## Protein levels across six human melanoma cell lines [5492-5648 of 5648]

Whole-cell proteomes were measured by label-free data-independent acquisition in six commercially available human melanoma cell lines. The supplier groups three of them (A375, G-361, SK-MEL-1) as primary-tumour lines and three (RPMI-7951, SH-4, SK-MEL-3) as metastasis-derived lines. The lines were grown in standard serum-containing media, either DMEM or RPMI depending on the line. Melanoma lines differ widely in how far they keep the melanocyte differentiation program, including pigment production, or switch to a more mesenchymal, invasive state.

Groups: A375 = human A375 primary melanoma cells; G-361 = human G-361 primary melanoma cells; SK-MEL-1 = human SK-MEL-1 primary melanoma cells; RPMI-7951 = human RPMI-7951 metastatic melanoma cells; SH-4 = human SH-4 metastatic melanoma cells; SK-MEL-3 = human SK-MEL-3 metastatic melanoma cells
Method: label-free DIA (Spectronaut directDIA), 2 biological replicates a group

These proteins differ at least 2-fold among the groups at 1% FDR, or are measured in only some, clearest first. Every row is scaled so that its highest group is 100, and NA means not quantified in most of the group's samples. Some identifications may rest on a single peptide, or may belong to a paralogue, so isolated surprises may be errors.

| gene | protein id | name | A375 | G-361 | SK-MEL-1 | RPMI-7951 | SH-4 | SK-MEL-3 |
| --- | --- | --- | --- | --- | --- | --- | --- | --- |
| LDAF1 | Q96B96 | Lipid droplet assembly factor 1 | NA | 100 | 82 | 44 | 63 | 87 |
| TTC7A | Q9ULT0 | Tetratricopeptide repeat protein 7A | 40 | 69 | 45 | 100 | 61 | 51 |
| CHPT1 | Q8WUD6 | Cholinephosphotransferase 1 | 41 | 77 | 44 | 35 | 81 | 100 |
| SDF2 | Q99470 | Stromal cell-derived factor 2 | 54 | 90 | 59 | 86 | 49 | 100 |
| NOP56 | O00567 | Nucleolar protein 56 | 99 | 100 | 49 | 87 | 54 | 93 |
| TMA16 | Q96EY4 | Translation machinery-associated protein 16 | 100 | 48 | 78 | 84 | 97 | 76 |
| RUNX1 | Q01196 | Runt-related transcription factor 1 | 100 | 48 | NA | 100 | 71 | 56 |
| PBRM1 | Q86U86 | Protein polybromo-1 | 100 | 57 | 55 | 80 | 57 | 50 |
| ORAI1 | Q96D31 | Calcium release-activated calcium channel protein 1 | 53 | 37 | 38 | 55 | 60 | 100 |
| ZKSCAN1 | P17029 | Zinc finger protein with KRAB and SCAN domains 1 | 100 | 77 | 49 | 52 | 81 | 73 |
| SGTB | Q96EQ0 | Small glutamine-rich tetratricopeptide repeat-containing protein beta | 65 | 88 | 100 | 50 | 64 | 79 |
| EPS8 | Q12929 | Epidermal growth factor receptor kinase substrate 8 | 94 | 100 | 63 | 44 | 68 | 60 |
| SERGEF | Q9UGK8 | Secretion-regulating guanine nucleotide exchange factor | 100 | 86 | 49 | 37 | 47 | 37 |
| ELP6 | Q0PNE2 | Elongator complex protein 6 | 100 | 58 | 52 | 84 | 47 | 47 |
| PELO | Q9BRX2 | Protein pelota homolog | 51 | 92 | 53 | 65 | 44 | 100 |
| R3HDM2 | Q9Y2K5 | R3H domain-containing protein 2 | 95 | 96 | 100 | 60 | 64 | 44 |
| G3BP1 | Q13283 | Ras GTPase-activating protein-binding protein 1 | 72 | 73 | 100 | 50 | 90 | 60 |
| FOCAD | Q5VW36 | Focadhesin | 97 | 77 | 100 | 65 | 83 | 48 |
| LRP8 | Q14114 | Low-density lipoprotein receptor-related protein 8 | 48 | NA | 55 | 38 | 100 | 58 |
| MIA2 | Q96PC5 | Melanoma inhibitory activity protein 2 | 70 | 39 | 78 | 100 | 71 | 88 |
| RAD51C | O43502 | DNA repair protein RAD51 homolog 3 | 56 | 77 | 88 | 47 | 100 | 88 |
| HAUS2 | Q9NVX0 | HAUS augmin-like complex subunit 2 | 100 | 70 | 65 | 47 | 88 | 69 |
| GPBP1L1 | Q9HC44 | Vasculin-like protein 1 | 100 | 49 | 42 | 67 | 46 | 39 |
| PIGBOS1 | A0A0B4J2F0 | Protein PIGBOS1 | 67 | 65 | 63 | 100 | 47 | 57 |
| ALG5 | Q9Y673 | Dolichyl-phosphate beta-glucosyltransferase | 43 | 43 | 55 | 45 | 57 | 100 |
| RICTOR | Q6R327 | Rapamycin-insensitive companion of mTOR | 100 | 76 | 62 | 55 | 47 | 82 |
| MTX1 | Q13505 | Metaxin-1 | 45 | 86 | 66 | 61 | 75 | 100 |
| STT3A | P46977 | Dolichyl-diphosphooligosaccharide--protein glycosyltransferase subunit STT3A | 39 | 41 | 46 | 100 | 56 | 90 |
| TLK2 | Q86UE8 | Serine/threonine-protein kinase tousled-like 2 | 100 | 49 | 89 | 50 | 64 | 86 |
| RPA1 | P27694 | Replication protein A 70 kDa DNA-binding subunit | 97 | 48 | 91 | 100 | 91 | 87 |
| ANAPC1 | Q9H1A4 | Anaphase-promoting complex subunit 1 | 73 | 85 | 84 | 44 | 82 | 100 |
| ANKRD13D | Q6ZTN6 | Ankyrin repeat domain-containing protein 13D | 100 | 62 | 84 | 39 | 71 | 60 |
| BCS1L | Q9Y276 | Mitochondrial chaperone BCS1 | 56 | 48 | 66 | 100 | 73 | 77 |
| TRAPPC5 | Q8IUR0 | Trafficking protein particle complex subunit 5 | 49 | 90 | 72 | 48 | 100 | 75 |
| ACTR6 | Q9GZN1 | Actin-related protein 6 | 100 | 42 | 60 | 83 | 49 | 58 |
| PIBF1 | Q8WXW3 | Progesterone-induced-blocking factor 1 | 100 | 45 | 49 | 67 | 56 | 61 |
| ARL14EP | Q8N8R7 | ARL14 effector protein | 100 | 57 | 39 | 55 | 64 | 62 |
| JMJD1C | Q15652 | Probable JmjC domain-containing histone demethylation protein 2C | 100 | 46 | 73 | 90 | 65 | 53 |
| ITPR1 | Q14643 | Inositol 1,4,5-trisphosphate-gated calcium channel ITPR1 | 66 | 100 | 50 | 81 | 44 | 81 |
| RPP14 | O95059 | Ribonuclease P protein subunit p14 | 56 | 94 | 37 | 100 | 63 | 60 |
| CIP2A | Q8TCG1 | Protein CIP2A | 62 | 53 | 100 | 98 | 85 | 39 |
| TRIM47 | Q96LD4 | E3 ubiquitin-protein ligase TRIM47 | 41 | 67 | 86 | 43 | 44 | 100 |
| CCDC50 | Q8IVM0 | Coiled-coil domain-containing protein 50 | 43 | 100 | 57 | 65 | 85 | 87 |
| CNOT6L | Q96LI5 | CCR4-NOT transcription complex subunit 6-like | 43 | 91 | 100 | 87 | 97 | 86 |
| CIZ1 | Q9ULV3 | Cip1-interacting zinc finger protein | 76 | 90 | 45 | 100 | 62 | 48 |
| NEGR1 | Q7Z3B1 | Neuronal growth regulator 1 | 100 | NA | NA | 45 | NA | NA |
| REL | Q04864 | Proto-oncogene c-Rel | 88 | 100 | 65 | 69 | 47 | 73 |
| DESI1 | Q6ICB0 | Desumoylating isopeptidase 1 | 66 | 53 | 39 | 44 | 100 | 38 |
| ZNF768 | Q9H5H4 | Zinc finger protein 768 | 100 | 71 | 99 | 63 | 71 | 47 |
| FAAP100 | Q0VG06 | Fanconi anemia core complex-associated protein 100 | 64 | 41 | 46 | 72 | 100 | 64 |
| NFKB1 | P19838 | Nuclear factor NF-kappa-B p105 subunit | 100 | 91 | 48 | 66 | 52 | 51 |
| RAB1B | Q9H0U4 | Ras-related protein Rab-1B | 47 | 88 | 88 | 87 | 90 | 100 |
| RBMX2 | Q9Y388 | RNA-binding motif protein, X-linked 2 | 100 | 63 | 61 | 70 | 46 | 55 |
| C7orf25 | Q9BPX7 | UPF0415 protein C7orf25 | 63 | 100 | 80 | 66 | 43 | 78 |
| TCEAL4 | Q96EI5 | Transcription elongation factor A protein-like 4 | 41 | 100 | 57 | 58 | 66 | 82 |
| STT3B | Q8TCJ2 | Dolichyl-diphosphooligosaccharide--protein glycosyltransferase subunit STT3B | 39 | 64 | 59 | 99 | 73 | 100 |
| DUSP14 | O95147 | Dual specificity protein phosphatase 14 | 100 | 62 | 69 | 66 | 46 | 78 |
| CNOT3 | O75175 | CCR4-NOT transcription complex subunit 3 | 89 | 51 | 100 | 61 | 56 | 49 |
| XRCC3 | O43542 | DNA repair protein XRCC3 | 53 | 52 | 54 | 42 | 100 | 72 |
| CHD1L | Q86WJ1 | Chromodomain-helicase-DNA-binding protein 1-like | 100 | 74 | 73 | 49 | 67 | 59 |
| MIF | P14174 | Macrophage migration inhibitory factor | 52 | 88 | 100 | 41 | 59 | 46 |
| LRRC4B | Q9NT99 | Leucine-rich repeat-containing protein 4B | 100 | 59 | 62 | 47 | 63 | 51 |
| SSR3 | Q9UNL2 | Translocon-associated protein subunit gamma | 38 | 74 | 63 | 100 | 97 | 66 |
| FAM76A | Q8TAV0 | Protein FAM76A | 47 | 100 | 50 | 42 | 40 | 46 |
| XPR1 | Q9UBH6 | Solute carrier family 53 member 1 | 73 | 100 | 48 | 55 | 78 | 72 |
| TMEM126B | Q8IUX1 | Complex I assembly factor TMEM126B, mitochondrial | 50 | 43 | 100 | 41 | 92 | 42 |
| ASDURF | L0R819 | ASNSD1 upstream open reading frame protein | 65 | 100 | 50 | 62 | 48 | 49 |
| STX8 | Q9UNK0 | Syntaxin-8 | 48 | 55 | 100 | 68 | 93 | 70 |
| DGAT1 | O75907 | Diacylglycerol O-acyltransferase 1 | 42 | 41 | 50 | 52 | 100 | 82 |
| EIF4EBP1 | Q13541 | Eukaryotic translation initiation factor 4E-binding protein 1 | 100 | 55 | 46 | 44 | 61 | 45 |
| ATR | Q13535 | Serine/threonine-protein kinase ATR | 77 | 100 | 46 | 64 | 75 | 63 |
| CNIH3 | Q8TBE1 | Protein cornichon homolog 3 | NA | 54 | 43 | 100 | NA | NA |
| ZDHHC23 | Q8IYP9 | Palmitoyltransferase ZDHHC23 | NA | NA | 100 | NA | 39 | NA |
| RECQL5 | O94762 | ATP-dependent DNA helicase Q5 | 94 | 100 | 47 | 77 | 63 | 100 |
| ATP2A2 | P16615 | Sarcoplasmic/endoplasmic reticulum calcium ATPase 2 | 54 | 57 | 40 | 92 | 84 | 100 |
| SECISBP2L | Q93073 | Selenocysteine insertion sequence-binding protein 2-like | 41 | 75 | 52 | 72 | 100 | 55 |
| ING5 | Q8WYH8 | Inhibitor of growth protein 5 | 50 | 72 | 100 | 63 | 99 | 44 |
| THAP11 | Q96EK4 | THAP domain-containing protein 11 | 100 | 40 | 81 | 75 | 61 | 75 |
| MIB1 | Q86YT6 | E3 ubiquitin-protein ligase MIB1 | 47 | 60 | 54 | 81 | 81 | 100 |
| UNC13B | O14795 | Protein unc-13 homolog B | 100 | 80 | 45 | 54 | 76 | 49 |
| LMBR1 | Q8WVP7 | Limb region 1 protein homolog | 43 | 50 | 85 | 48 | 78 | 100 |
| NUDT6 | P53370 | Nucleoside diphosphate-linked moiety X motif 6 | 65 | 48 | 52 | 88 | 62 | 100 |
| GPAA1 | O43292 | GPI-anchor transamidase component GPAA1 | 42 | 41 | 53 | 100 | 93 | 90 |
| REEP5 | Q00765 | Receptor expression-enhancing protein 5 | 39 | 49 | 63 | 77 | 64 | 100 |
| EMC7 | Q9NPA0 | Endoplasmic reticulum membrane protein complex subunit 7 | 40 | 78 | 83 | 76 | 78 | 100 |
| DCAKD | Q8WVC6 | Dephospho-CoA kinase domain-containing protein | 56 | 99 | 67 | 81 | 100 | 48 |
| ACSL3 | O95573 | Fatty acid CoA ligase Acsl3 | 55 | 100 | 51 | 44 | 56 | 59 |
| RPN1 | P04843 | Dolichyl-diphosphooligosaccharide--protein glycosyltransferase subunit 1 | 40 | 60 | 62 | 100 | 79 | 100 |
| C6orf120 | Q7Z4R8 | UPF0669 protein C6orf120 | 62 | 68 | 48 | 93 | 67 | 100 |
| ABHD17A | Q96GS6 | Alpha/beta hydrolase domain-containing protein 17A | 100 | 74 | 72 | 42 | 71 | 72 |
| STAU2 | Q9NUL3 | Double-stranded RNA-binding protein Staufen homolog 2 | 61 | 58 | 96 | 49 | 100 | 67 |
| DIABLO | Q9NR28 | Diablo IAP-binding mitochondrial protein | 87 | 100 | 49 | 76 | 69 | 99 |
| MEAF6 | Q9HAF1 | Chromatin modification-related protein MEAF6 | 51 | 48 | 80 | 100 | 87 | 62 |
| ELK1 | P19419 | ETS domain-containing protein Elk-1 | 100 | 50 | 79 | 81 | 72 | 44 |
| GFER | P55789 | FAD-linked sulfhydryl oxidase ALR | 72 | 69 | 77 | 55 | 42 | 100 |
| CREB1 | P16220 | Cyclic AMP-responsive element-binding protein 1 | 54 | 46 | 52 | 100 | 65 | 54 |
| PCTP | Q9UKL6 | Phosphatidylcholine transfer protein | 41 | 50 | 100 | 41 | 76 | 91 |
| CASK | O14936 | Peripheral plasma membrane protein CASK | 50 | 46 | 48 | 100 | 49 | 50 |
| PAGR1 | Q9BTK6 | PAXIP1-associated glutamate-rich protein 1 | 56 | 100 | 56 | 45 | 72 | 76 |
| ATP5F1D | P30049 | ATP synthase F(1) complex subunit delta, mitochondrial | 60 | 52 | 100 | 81 | 59 | 50 |
| PLEKHF1 | Q96S99 | Pleckstrin homology domain-containing family F member 1 | 52 | 62 | 100 | 97 | 46 | 75 |
| SLC33A1 | O00400 | Acetyl-coenzyme A transporter 1 | 51 | 100 | 60 | 92 | 44 | 84 |
| ABHD17B | Q5VST6 | Alpha/beta hydrolase domain-containing protein 17B | 81 | 69 | 65 | 43 | 83 | 100 |
| STX17 | P56962 | Syntaxin-17 | 100 | 52 | 64 | 81 | 42 | 74 |
| KTI12 | Q96EK9 | Protein KTI12 homolog | 100 | 76 | 48 | 88 | 63 | 67 |
| SUPT7L | O94864 | STAGA complex 65 subunit gamma | 100 | 84 | 49 | 81 | 68 | 88 |
| RIOK1 | Q9BRS2 | Serine/threonine-protein kinase RIO1 | 97 | 87 | 49 | 45 | 100 | 89 |
| OXLD1 | Q5BKU9 | Oxidoreductase-like domain-containing protein 1 | 85 | 100 | 44 | 69 | 77 | 59 |
| METAP1D | Q6UB28 | Methionine aminopeptidase 1D, mitochondrial | 49 | 91 | 95 | 100 | 86 | 90 |
| TMEM126A | Q9H061 | Transmembrane protein 126A | 58 | 49 | 71 | 70 | 49 | 100 |
| NIPA1 | Q7RTP0 | Magnesium transporter NIPA1 | 48 | 75 | 100 | 45 | 64 | 93 |
| MED18 | Q9BUE0 | Mediator of RNA polymerase II transcription subunit 18 | 100 | 77 | 68 | 72 | 50 | 51 |
| TRMT112 | Q9UI30 | Multifunctional methyltransferase subunit TRM112-like protein | 65 | 74 | 75 | 48 | 84 | 100 |
| RAB9A | P51151 | Ras-related protein Rab-9A | 47 | 68 | 81 | 50 | 100 | 88 |
| ZC3H6 | P61129 | Zinc finger CCCH domain-containing protein 6 | 70 | 87 | 67 | 100 | 47 | 74 |
| TRIM5 | Q9C035 | Tripartite motif-containing protein 5 | 62 | 52 | 48 | 59 | 82 | 100 |
| MLYCD | O95822 | Malonyl-CoA decarboxylase, mitochondrial | 88 | 100 | 97 | 43 | 87 | 95 |
| NRAS | P01111 | GTPase NRas | 50 | 58 | 63 | 100 | 56 | 46 |
| SMIM8 | Q96KF7 | Small integral membrane protein 8 | 44 | 90 | 76 | 100 | 53 | 89 |
| MED9 | Q9NWA0 | Mediator of RNA polymerase II transcription subunit 9 | 100 | 76 | 66 | 73 | 87 | 43 |
| RANBP3 | Q9H6Z4 | Ran-binding protein 3 | 90 | 66 | 100 | 64 | 55 | 46 |
| TCF25 | Q9BQ70 | Ribosome quality control complex subunit TCF25 | 100 | 43 | 84 | 76 | 95 | 67 |
| PFKP | Q01813 | ATP-dependent 6-phosphofructokinase, platelet type | 49 | 66 | 91 | 100 | 82 | 82 |
| TAOK3 | Q9H2K8 | Serine/threonine-protein kinase TAO3 | 75 | 87 | 100 | 64 | 95 | 43 |
| ERLIN1 | O75477 | Erlin-1 | 46 | 47 | 45 | 100 | 77 | 73 |
| C2orf49 | Q9BVC5 | Ashwin | 56 | 100 | 57 | 89 | 45 | 85 |
| CRACR2A | Q9BSW2 | EF-hand calcium-binding domain-containing protein 4B | 100 | NA | 52 | 43 | NA | NA |
| MAX | P61244 | Protein max | 57 | 81 | 80 | 50 | 52 | 100 |
| ARL6IP4 | Q66PJ3 | ADP-ribosylation factor-like protein 6-interacting protein 4 | 68 | 48 | 100 | 59 | 62 | 50 |
| MTFR2 | Q6P444 | Mitochondrial fission regulator 2 | 76 | 100 | 50 | 83 | 68 | 87 |
| GPR89A/GPR89B | B7ZAQ6 | Golgi pH regulator A | 55 | 57 | 50 | 48 | 53 | 100 |
| ATG14 | Q6ZNE5 | Beclin 1-associated autophagy-related key regulator | 46 | 75 | 50 | 58 | 72 | 100 |
| ARID4A | P29374 | AT-rich interactive domain-containing protein 4A | 81 | 48 | 52 | 100 | 54 | 54 |
| CREM | Q03060 | cAMP-responsive element modulator | 63 | 100 | 48 | NA | 60 | NA |
| HOMER3 | Q9NSC5 | Homer protein homolog 3 | 100 | 80 | 89 | 72 | 48 | 84 |
| SREK1 | Q8WXA9 | Splicing regulatory glutamine/lysine-rich protein 1 | 100 | 66 | 60 | 72 | 67 | 45 |
| SPRED1 | Q7Z699 | Sprouty-related, EVH1 domain-containing protein 1 | 67 | 75 | 57 | 49 | 85 | 100 |
| ZC3H12C | Q9C0D7 | Probable ribonuclease ZC3H12C | 46 | 53 | 93 | 47 | 100 | 54 |
| TBX2 | Q13207 | T-box transcription factor TBX2 | 47 | 100 | 57 | 96 | 78 | 63 |
| RPL36AL | Q969Q0 | Ribosomal protein eL42-like | 75 | 55 | 55 | 100 | 54 | 46 |
| NSMCE4A | Q9NXX6 | Non-structural maintenance of chromosomes element 4 homolog A | 100 | 65 | 46 | 92 | 71 | 94 |
| POM121 | Q96HA1 | Nuclear envelope pore membrane protein POM 121 | 49 | 74 | 78 | 94 | 65 | 100 |
| TUBGCP5 | Q96RT8 | Gamma-tubulin complex component 5 | 100 | 55 | 69 | 48 | 62 | 67 |
| MACO1 | Q8N5G2 | Macoilin | 46 | 59 | 91 | 100 | 93 | 77 |
| TADA2B | Q86TJ2 | Transcriptional adapter 2-beta | 100 | 48 | 59 | 83 | 86 | 71 |
| KRAS | P01116 | GTPase KRas | 47 | 66 | 100 | 55 | 52 | 55 |
| CASKIN2 | Q8WXE0 | Caskin-2 | 50 | 67 | 100 | 47 | 91 | 91 |
| ICE2 | Q659A1 | Little elongation complex subunit 2 | 81 | 100 | 50 | 67 | 58 | NA |
| PANK3 | Q9H999 | Pantothenate kinase 3 | 51 | 50 | 68 | 57 | 100 | 76 |
| KIF3B | O15066 | Kinesin-like protein KIF3B | 52 | 49 | 100 | 54 | 78 | 78 |
| RHOG | P84095 | Rho-related GTP-binding protein RhoG | 49 | 84 | 100 | 100 | 75 | 84 |
| TMEM33 | P57088 | Transmembrane protein 33 | 49 | 71 | 100 | 58 | 61 | 92 |
| CYBC1 | Q9BQA9 | Cytochrome b-245 chaperone 1 | 48 | 71 | 100 | 50 | 89 | 94 |
| CCNYL1 | Q8N7R7 | Cyclin-Y-like protein 1 | 63 | 65 | 82 | 100 | 89 | 47 |
| RNPC3 | Q96LT9 | RNA-binding region-containing protein 3 | 100 | 71 | 71 | 69 | 50 | 53 |
| AGK | Q53H12 | Acylglycerol kinase, mitochondrial | 57 | 67 | 65 | 50 | 100 | 97 |
| EIF4G3 | O43432 | Eukaryotic translation initiation factor 4 gamma 3 | 64 | 86 | 61 | 50 | 74 | 100 |